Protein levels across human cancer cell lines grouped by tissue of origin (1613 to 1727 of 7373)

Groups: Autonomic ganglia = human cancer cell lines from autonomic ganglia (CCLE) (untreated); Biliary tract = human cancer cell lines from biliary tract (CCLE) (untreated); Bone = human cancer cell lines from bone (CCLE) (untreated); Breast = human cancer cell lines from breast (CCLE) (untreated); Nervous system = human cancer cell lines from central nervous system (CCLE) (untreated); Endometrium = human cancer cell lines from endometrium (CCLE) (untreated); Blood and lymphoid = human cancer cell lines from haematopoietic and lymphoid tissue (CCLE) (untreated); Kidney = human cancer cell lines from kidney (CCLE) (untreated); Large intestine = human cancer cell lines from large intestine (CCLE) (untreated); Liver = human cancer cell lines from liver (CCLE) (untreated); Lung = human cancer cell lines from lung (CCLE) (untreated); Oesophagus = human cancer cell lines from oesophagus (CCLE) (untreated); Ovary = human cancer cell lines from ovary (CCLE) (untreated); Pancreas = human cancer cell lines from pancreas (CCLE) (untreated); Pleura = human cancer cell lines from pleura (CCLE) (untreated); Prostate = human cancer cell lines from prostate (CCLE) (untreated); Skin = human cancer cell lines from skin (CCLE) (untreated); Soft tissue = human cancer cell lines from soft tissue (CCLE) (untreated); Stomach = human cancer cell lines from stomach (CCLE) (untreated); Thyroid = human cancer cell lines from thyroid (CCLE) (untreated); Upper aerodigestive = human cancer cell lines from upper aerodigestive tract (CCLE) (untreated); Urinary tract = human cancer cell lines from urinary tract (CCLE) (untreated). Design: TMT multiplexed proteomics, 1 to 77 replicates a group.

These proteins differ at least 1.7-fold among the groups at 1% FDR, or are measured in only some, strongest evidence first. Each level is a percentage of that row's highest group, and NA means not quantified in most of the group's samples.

Gene,Accession,Protein name,Autonomic ganglia,Biliary tract,Bone,Breast,Nervous system,Endometrium,Blood and lymphoid,Kidney,Large intestine,Liver,Lung,Oesophagus,Ovary,Pancreas,Pleura,Prostate,Skin,Soft tissue,Stomach,Thyroid,Upper aerodigestive,Urinary tract
NUDT5,Q9UKK9,ADP-sugar pyrophosphatase,58,31,31,47,33,41,100,57,45,36,44,28,36,34,34,32,34,32,37,35,24,34
ADI1,Q9BV57,Acireductone dioxygenase,37,25,29,45,28,31,100,32,40,40,39,37,27,34,40,53,45,35,35,32,31,34
ABHD11,Q8NFV4,sn-1-specific diacylglycerol lipase ABHD11,35,36,43,54,39,64,27,42,86,36,41,51,63,64,21,100,36,37,45,24,38,36
GALM,Q96C23,Galactose mutarotase,48,61,29,29,24,50,100,43,74,64,44,12,34,45,46,50,45,24,49,16,21,24
SLC31A1,O15431,High affinity copper uptake protein 1,41,34,45,57,100,57,23,38,42,78,49,42,50,45,71,34,82,58,56,66,69,48
ARMCX1,Q9P291,Armadillo repeat-containing X-linked protein 1,13,NA,19,10,34,9,8,6,6,5,9,5,13,4,18,3,15,22,6,100,9,11
PRKCI,P41743,Protein kinase C iota type,39,82,43,53,41,69,36,84,54,51,46,44,100,53,54,42,37,54,52,47,54,40
SSH3,Q8TE77,Protein phosphatase Slingshot homolog 3,43,50,20,89,40,88,36,100,79,56,48,77,45,65,45,94,41,43,75,68,82,57
C1orf52,Q8N6N3,UPF0690 protein C1orf52,53,18,45,42,27,50,100,38,40,42,41,50,42,34,29,68,47,33,48,28,42,52
DCUN1D3,Q8IWE4,DCN1-like protein 3,52,100,47,43,93,61,25,59,52,57,46,43,42,52,86,51,44,42,55,66,50,44
PSTPIP2,Q9H939,Proline-serine-threonine phosphatase-interacting protein 2,38,26,32,52,19,30,41,28,49,35,19,39,26,24,100,23,16,32,30,48,46,27
GDF15,Q99988,Growth/differentiation factor 15,21,47,10,16,29,31,11,34,37,29,17,15,17,26,55,22,100,16,44,17,25,15
PLEKHA5,Q9HAU0,Pleckstrin homology domain-containing family A member 5,100,73,43,37,42,54,19,80,53,57,41,54,50,54,41,58,61,38,51,39,63,62
RBBP4,Q09028,Histone-binding protein RBBP4,59,55,100,51,44,60,84,34,47,46,51,56,54,50,25,62,45,56,45,28,48,62
SLC38A2,Q96QD8,Sodium-coupled neutral amino acid symporter 2,NA,15,29,21,40,35,14,15,20,29,29,26,31,41,100,27,18,47,29,35,44,40
RENBP,P51606,N-acylglucosamine 2-epimerase,NA,25,33,18,34,24,46,24,23,23,25,19,18,24,12,NA,100,26,19,29,20,18
EIF4ENIF1,Q9NRA8,Eukaryotic translation initiation factor 4E transporter,46,46,64,49,34,54,100,57,48,44,38,46,42,38,25,49,44,42,51,21,38,45
LBR,Q14739,Delta(14)-sterol reductase LBR,25,100,40,27,26,38,43,35,37,55,34,32,39,39,21,21,23,32,41,27,35,31
GPRC5C,Q9NQ84,G-protein coupled receptor family C group 5 member C,23,53,28,43,34,53,18,100,47,56,26,41,81,56,23,38,19,16,84,27,53,14
PAN3,Q58A45,PAN2-PAN3 deadenylation complex subunit PAN3,33,44,49,53,33,36,100,55,68,43,42,53,48,50,45,44,53,43,63,36,42,52
ZSCAN18,Q8TBC5,Zinc finger and SCAN domain-containing protein 18,38,10,43,93,61,27,28,22,10,56,52,15,84,43,61,55,17,100,8,79,9,39
DHRS7B,Q6IAN0,Dehydrogenase/reductase SDR family member 7B,21,100,19,43,50,42,20,41,42,37,37,39,34,41,24,48,31,33,47,34,55,32
PLA2G12A,Q9BZM1,Group XIIA secretory phospholipase A2,100,21,32,27,26,36,14,23,20,21,27,25,26,29,11,41,20,33,24,10,21,30
CYB5B,O43169,Cytochrome b5 type B,35,55,59,49,57,100,31,43,80,57,54,59,54,92,63,41,48,57,59,46,69,64
ARFGAP2,Q8N6H7,ADP-ribosylation factor GTPase-activating protein 2,65,29,65,61,50,44,100,66,77,57,55,63,51,63,66,51,55,49,70,60,49,65
PNPO,Q9NVS9,Pyridoxine-5'-phosphate oxidase,51,93,26,45,42,38,100,63,72,37,47,48,33,54,47,65,48,33,64,38,34,27
S100A3,P33764,Protein S100-A3,100,NA,4,NA,18,NA,3,NA,NA,NA,NA,NA,9,NA,7,NA,8,9,NA,6,NA,NA
LACTB2,Q53H82,Endoribonuclease LACTB2,17,100,13,18,13,22,14,46,20,15,19,19,19,20,15,41,18,11,20,21,17,15
SLC44A2,Q8IWA5,Choline transporter-like protein 2,19,54,52,100,46,46,23,30,48,24,32,67,42,70,48,37,22,46,45,60,50,55
HCK,P08631,Tyrosine-protein kinase HCK,26,NA,18,NA,23,14,100,NA,29,NA,27,32,20,19,NA,31,NA,21,NA,31,36,25
CNNM4,Q6P4Q7,Metal transporter CNNM4,28,100,44,62,40,56,24,49,56,37,37,50,44,49,31,45,29,43,45,45,66,35
CRYZ,Q08257,Quinone oxidoreductase,86,44,37,24,32,44,21,100,35,36,29,29,33,34,28,23,26,39,33,30,24,20
RRAD,P55042,GTP-binding protein RAD,16,NA,NA,NA,NA,NA,NA,100,NA,NA,NA,NA,NA,NA,NA,NA,5,7,NA,NA,NA,NA
ARHGEF16,Q5VV41,Rho guanine nucleotide exchange factor 16,33,55,34,62,25,57,24,51,86,66,39,61,31,57,37,88,23,33,100,25,64,42
GALNT5,Q7Z7M9,Polypeptide N-acetylgalactosaminyltransferase 5,29,40,31,25,98,19,19,40,56,32,37,42,30,100,31,18,36,32,55,56,39,22
MGST3,O14880,"Glutathione S-transferase 3, mitochondrial",38,100,44,46,54,32,17,46,39,43,37,20,44,32,58,21,42,30,35,54,41,31
CLDN3,O15551,Claudin-3,NA,NA,15,45,9,42,14,19,100,18,21,21,27,31,16,58,11,10,36,16,16,21
PFKL,P17858,"ATP-dependent 6-phosphofructokinase, liver type",33,50,37,76,47,36,90,100,73,58,49,43,45,41,66,64,63,49,76,93,36,61
AVEN,Q9NQS1,Cell death regulator Aven,36,26,41,49,31,34,100,54,59,37,43,42,42,46,41,63,46,44,63,58,37,40
BSPRY,Q5W0U4,B box and SPRY domain-containing protein,NA,15,17,52,15,100,20,17,73,17,21,50,21,36,19,68,16,12,72,16,29,27
MGST1,P10620,Microsomal glutathione S-transferase 1,15,16,16,70,55,27,22,100,36,60,59,40,28,61,24,57,12,14,38,40,20,65
AGAP2,Q99490,"Arf-GAP with GTPase, ANK repeat and PH domain-containing protein 2",NA,NA,16,NA,NA,16,100,NA,NA,NA,NA,NA,29,NA,NA,15,NA,29,NA,20,NA,NA
AFAP1L2,Q8N4X5,Actin filament-associated protein 1-like 2,10,13,13,28,23,45,14,22,25,29,20,59,41,59,30,19,22,12,22,13,100,65
EEPD1,Q7L9B9,Endonuclease/exonuclease/phosphatase family domain-containing protein 1,29,100,44,30,43,47,27,37,51,58,38,52,36,49,29,76,27,27,62,14,32,26
RABEPK,Q7Z6M1,Rab9 effector protein with kelch motifs,56,29,40,49,39,44,100,49,61,55,53,44,35,37,55,47,51,57,51,63,40,39
KCNK1,O00180,Potassium channel subfamily K member 1,NA,29,6,NA,19,31,10,NA,47,21,23,23,NA,100,15,30,NA,14,55,NA,36,24
TOR1B,O14657,Torsin-1B,91,43,86,64,87,60,33,34,49,65,62,63,43,64,59,82,50,72,66,96,100,58
CTSC,P53634,Dipeptidyl peptidase 1,29,100,35,27,33,39,69,45,32,43,36,48,49,47,39,13,38,11,23,76,43,36
ITGA11,Q9UKX5,Integrin alpha-11,91,8,12,NA,39,7,8,NA,NA,NA,NA,6,9,NA,NA,9,NA,6,NA,100,NA,NA
ITPR1,G5E9P1,,31,62,22,34,88,33,70,84,27,36,49,32,44,28,42,57,71,39,26,100,27,31
ING5,Q8WYH8,Inhibitor of growth protein 5,53,36,100,49,34,71,89,32,60,51,51,62,55,50,28,45,45,41,55,25,47,47
HDHD2,Q9H0R4,Haloacid dehalogenase-like hydrolase domain-containing protein 2,64,32,46,48,38,46,100,35,59,35,46,26,29,31,32,63,53,46,59,36,25,35
FAM32A,Q9Y421,Protein FAM32A,50,43,57,60,48,52,100,47,60,56,53,66,56,57,39,63,47,46,66,57,58,52
SUSD5,O60279,Sushi domain-containing protein 5,19,NA,52,19,8,43,7,11,8,NA,22,16,33,19,61,NA,17,100,11,NA,12,NA
RGS19,P49795,Regulator of G-protein signaling 19,29,NA,30,35,32,NA,55,44,23,29,29,37,33,32,NA,13,27,28,26,100,42,46
NBL1,P41271,Neuroblastoma suppressor of tumorigenicity 1,73,26,29,31,44,51,24,56,78,28,32,39,36,59,55,39,93,21,51,100,81,40
ZNF414,Q96IQ9,Zinc finger protein 414,49,64,64,59,42,57,100,45,57,47,54,54,54,46,33,90,49,46,51,32,52,59
NDRG2,Q9UN36,Protein NDRG2,100,54,68,45,21,39,35,25,83,46,28,32,34,37,26,55,49,27,72,2,44,30
CARHSP1,Q9Y2V2,Calcium-regulated heat-stable protein 1,47,25,46,40,36,27,100,41,40,35,35,27,29,32,20,34,42,27,52,27,30,39
EIF2D,P41214,Eukaryotic translation initiation factor 2D,99,59,42,57,45,44,100,65,62,53,56,58,47,51,56,57,68,57,51,56,47,47
FGFR1,P11362,Fibroblast growth factor receptor 1,16,26,26,16,19,24,9,22,13,18,14,17,19,17,15,10,11,100,12,16,19,21
SNX8,Q9Y5X2,Sorting nexin-8,34,70,29,45,82,31,30,55,39,41,42,36,35,50,100,31,79,55,56,74,44,41
GOLGA5,Q8TBA6,Golgin subfamily A member 5,71,60,61,81,69,84,35,55,57,68,69,73,63,73,64,84,51,68,71,72,100,74
LSM1,O15116,U6 snRNA-associated Sm-like protein LSm1,77,32,60,49,37,52,100,41,51,45,52,40,36,43,35,61,50,53,51,34,27,51
FYB1,O15117,FYN-binding protein 1,NA,NA,16,NA,12,12,100,NA,NA,NA,NA,NA,12,NA,16,8,NA,11,10,25,22,22
ACP3,P15309,Prostatic acid phosphatase,NA,NA,9,6,6,5,11,4,13,NA,6,8,10,8,19,100,NA,2,9,6,15,4
CLIC4,Q9Y696,Chloride intracellular channel protein 4,29,13,47,28,47,29,30,43,20,26,31,20,32,21,83,25,47,27,28,100,16,34
OBSL1,O75147,Obscurin-like protein 1,63,50,86,68,77,89,25,43,25,65,48,66,59,53,88,69,55,100,37,55,64,55
DUS3L,Q96G46,tRNA-dihydrouridine(47) synthase [NAD(P)(+)]-like,47,52,48,43,49,32,100,39,60,56,52,51,47,49,61,53,68,48,54,41,37,46
CHP1,Q99653,Calcineurin B homologous protein 1,54,42,49,57,74,75,30,39,47,53,57,65,54,69,41,66,68,46,45,42,76,100
KANK4,Q5T7N3,KN motif and ankyrin repeat domain-containing protein 4,59,47,53,36,52,42,17,49,21,34,24,37,34,43,67,40,27,100,22,65,21,47
AGMAT,Q9BSE5,"Guanidino acid hydrolase, mitochondrial",31,69,14,21,13,11,40,16,61,64,29,26,19,36,20,20,18,10,100,19,35,13
SFT2D2,O95562,Vesicle transport protein SFT2B,18,100,13,26,35,25,18,41,29,25,22,27,25,30,28,21,33,19,23,12,42,26
SNUPN,O95149,Snurportin-1,47,34,64,48,35,39,100,50,46,39,48,39,47,40,32,39,52,57,52,55,40,41
DCTPP1,Q9H773,dCTP pyrophosphatase 1,36,55,38,56,25,51,100,69,69,33,49,47,56,47,34,52,41,47,48,19,35,38
LPCAT2,Q7L5N7,Lysophosphatidylcholine acyltransferase 2,25,28,32,55,34,35,38,45,96,38,40,74,29,76,44,25,100,11,40,71,68,48
RHPN2,Q8IUC4,Rhophilin-2,NA,54,20,43,27,47,17,68,45,41,27,31,55,39,29,100,28,24,53,23,23,23
PHF5A,Q7RTV0,PHD finger-like domain-containing protein 5A,49,36,52,46,37,53,100,40,53,50,56,56,56,53,32,63,47,52,47,28,66,63
EPHB3,P54753,Ephrin type-B receptor 3,39,85,90,100,72,55,29,40,81,49,50,73,67,66,44,68,42,76,88,54,95,47
MAN1B1,Q9UKM7,"Endoplasmic reticulum mannosyl-oligosaccharide 1,2-alpha-mannosidase",40,61,41,66,97,58,30,76,50,60,58,59,59,56,62,39,53,83,64,79,100,59
CNPY4,Q8N129,Protein canopy homolog 4,50,NA,100,35,73,41,35,38,21,37,41,35,34,29,34,39,56,69,20,36,33,41
THY1,E9PNQ8,Thy-1 membrane glycoprotein,24,6,46,7,100,7,8,6,7,7,8,8,10,7,44,7,7,6,9,6,7,10
OGDHL,Q9ULD0,"2-oxoglutarate dehydrogenase-like, mitochondrial",44,100,30,25,33,27,16,27,26,26,27,28,35,29,22,29,23,21,25,19,34,22
PLCB2,Q00722,"1-phosphatidylinositol 4,5-bisphosphate phosphodiesterase beta-2",23,NA,39,NA,22,18,100,NA,NA,NA,NA,27,19,19,NA,19,NA,21,NA,42,23,23
UNC5B,Q8IZJ1,Netrin receptor UNC5B,100,NA,43,18,52,24,7,11,13,NA,16,30,17,18,16,5,12,44,27,NA,50,12
NBEAL2,Q6ZNJ1,Neurobeachin-like protein 2,20,NA,34,64,33,51,100,53,82,60,57,49,49,64,46,41,48,49,84,50,52,52
PGLS,O95336,6-phosphogluconolactonase,50,28,35,52,38,37,100,56,55,40,51,34,36,45,44,43,47,45,54,43,26,34
ABCC1,P33527,Multidrug resistance-associated protein 1,39,100,24,32,58,41,22,51,36,36,44,56,45,43,39,36,30,33,41,46,53,33
TANGO2,Q6ICL3,Transport and Golgi organization protein 2 homolog,NA,55,42,63,45,33,100,53,78,47,45,43,29,58,54,64,83,30,53,23,38,54
APOBEC3C,Q9NRW3,DNA dC->dU-editing enzyme APOBEC-3C,27,57,32,24,65,41,64,64,38,25,36,54,46,59,88,11,100,86,49,40,53,67
SNX5,Q9Y5X3,Sorting nexin-5,53,55,41,61,67,46,100,77,68,58,46,49,65,43,59,46,85,56,65,94,30,54
CKMT2,P17540,"Creatine kinase S-type, mitochondrial",27,39,29,43,17,26,21,27,60,27,35,42,32,37,23,100,25,34,58,17,61,27
RCN3,Q96D15,Reticulocalbin-3,11,5,34,9,13,17,6,8,7,7,10,9,14,5,72,16,17,5,5,100,8,7
EPS8L1,Q8TE68,Epidermal growth factor receptor kinase substrate 8-like protein 1,23,30,29,99,26,79,31,30,76,28,31,48,56,79,33,97,31,28,100,22,59,34
MTCH1,Q9NZJ7,Mitochondrial carrier homolog 1,59,76,53,52,84,49,31,52,47,67,60,52,68,58,62,35,69,56,55,100,78,64
SLC3A2,P08195,Amino acid transporter heavy chain SLC3A2,17,36,30,33,26,38,21,43,24,28,35,100,29,31,23,17,35,27,35,22,84,35
HID1,Q8IV36,Protein HID1,NA,24,11,57,NA,31,NA,15,48,20,22,18,36,37,33,100,14,10,49,NA,18,20
MAN2A1,Q16706,Alpha-mannosidase 2,26,100,49,53,58,38,21,67,47,72,46,54,45,56,73,35,27,41,53,89,73,48
GSDMB,Q8TAX9,Gasdermin-B,19,NA,NA,17,NA,NA,NA,NA,100,23,NA,NA,NA,NA,16,NA,NA,17,44,NA,NA,NA
PODXL,O00592,Podocalyxin,53,82,45,40,85,96,13,30,35,36,34,48,98,93,33,48,15,34,46,28,24,100
PLAGL2,Q9UPG8,Zinc finger protein PLAGL2,55,NA,NA,NA,16,NA,100,NA,NA,NA,NA,NA,NA,NA,22,NA,NA,48,NA,13,NA,NA
CCDC117,Q8IWD4,Coiled-coil domain-containing protein 117,43,28,59,58,40,63,100,51,50,57,48,48,46,39,42,64,43,58,51,23,42,46
CLU,P10909,Clusterin,32,19,28,35,86,35,15,23,23,75,27,41,38,26,13,100,13,25,30,25,26,31
CYP4F11,Q9HBI6,Cytochrome P450 4F11,NA,NA,10,23,25,29,12,36,30,24,27,100,55,28,NA,39,15,16,21,26,55,25
BCL7A,Q4VC05,B-cell CLL/lymphoma 7 protein family member A,68,32,66,48,24,40,100,46,48,53,41,50,46,35,30,66,41,29,40,19,49,42
RHOD,O00212,Rho-related GTP-binding protein RhoD,13,NA,NA,NA,NA,75,12,NA,NA,NA,NA,97,24,61,11,NA,22,20,NA,27,100,29
AKR1A1,P14550,Aldo-keto reductase family 1 member A1,52,29,45,54,37,40,100,69,68,43,47,37,39,38,29,40,40,44,58,42,33,47
RALB,P11234,Ras-related protein Ral-B,51,100,46,50,61,48,29,74,63,50,45,47,60,77,60,31,44,40,72,62,73,44
CPEB3,Q8NE35,Cytoplasmic polyadenylation element-binding protein 3,NA,NA,71,41,47,35,26,96,41,35,33,34,42,35,53,50,57,13,35,100,NA,NA
CLCN7,P51798,H(+)/Cl(-) exchange transporter 7,41,88,32,53,84,38,39,68,39,46,49,43,44,55,91,39,100,51,44,72,50,48
STIP1,P31948,Stress-induced-phosphoprotein 1,54,26,56,52,41,46,100,49,49,48,50,48,44,46,46,50,50,40,49,43,51,56
NUDT4,Q9NZJ9,Diphosphoinositol polyphosphate phosphohydrolase 2,67,31,67,57,42,45,100,51,89,55,54,48,43,54,60,77,89,55,81,64,39,61
LAIR1,A8MZ84,Leukocyte associated immunoglobulin like receptor 1,NA,NA,11,NA,11,13,100,NA,NA,NA,NA,NA,NA,NA,16,13,NA,11,NA,19,NA,NA
PROSER1,Q86XN7,Proline and serine-rich protein 1,70,29,58,58,34,55,100,59,63,50,50,59,49,54,20,43,49,50,57,25,NA,60
ZNF516,Q92618,Zinc finger protein 516,10,46,100,26,32,26,51,28,29,36,44,35,31,34,39,7,45,33,30,36,45,28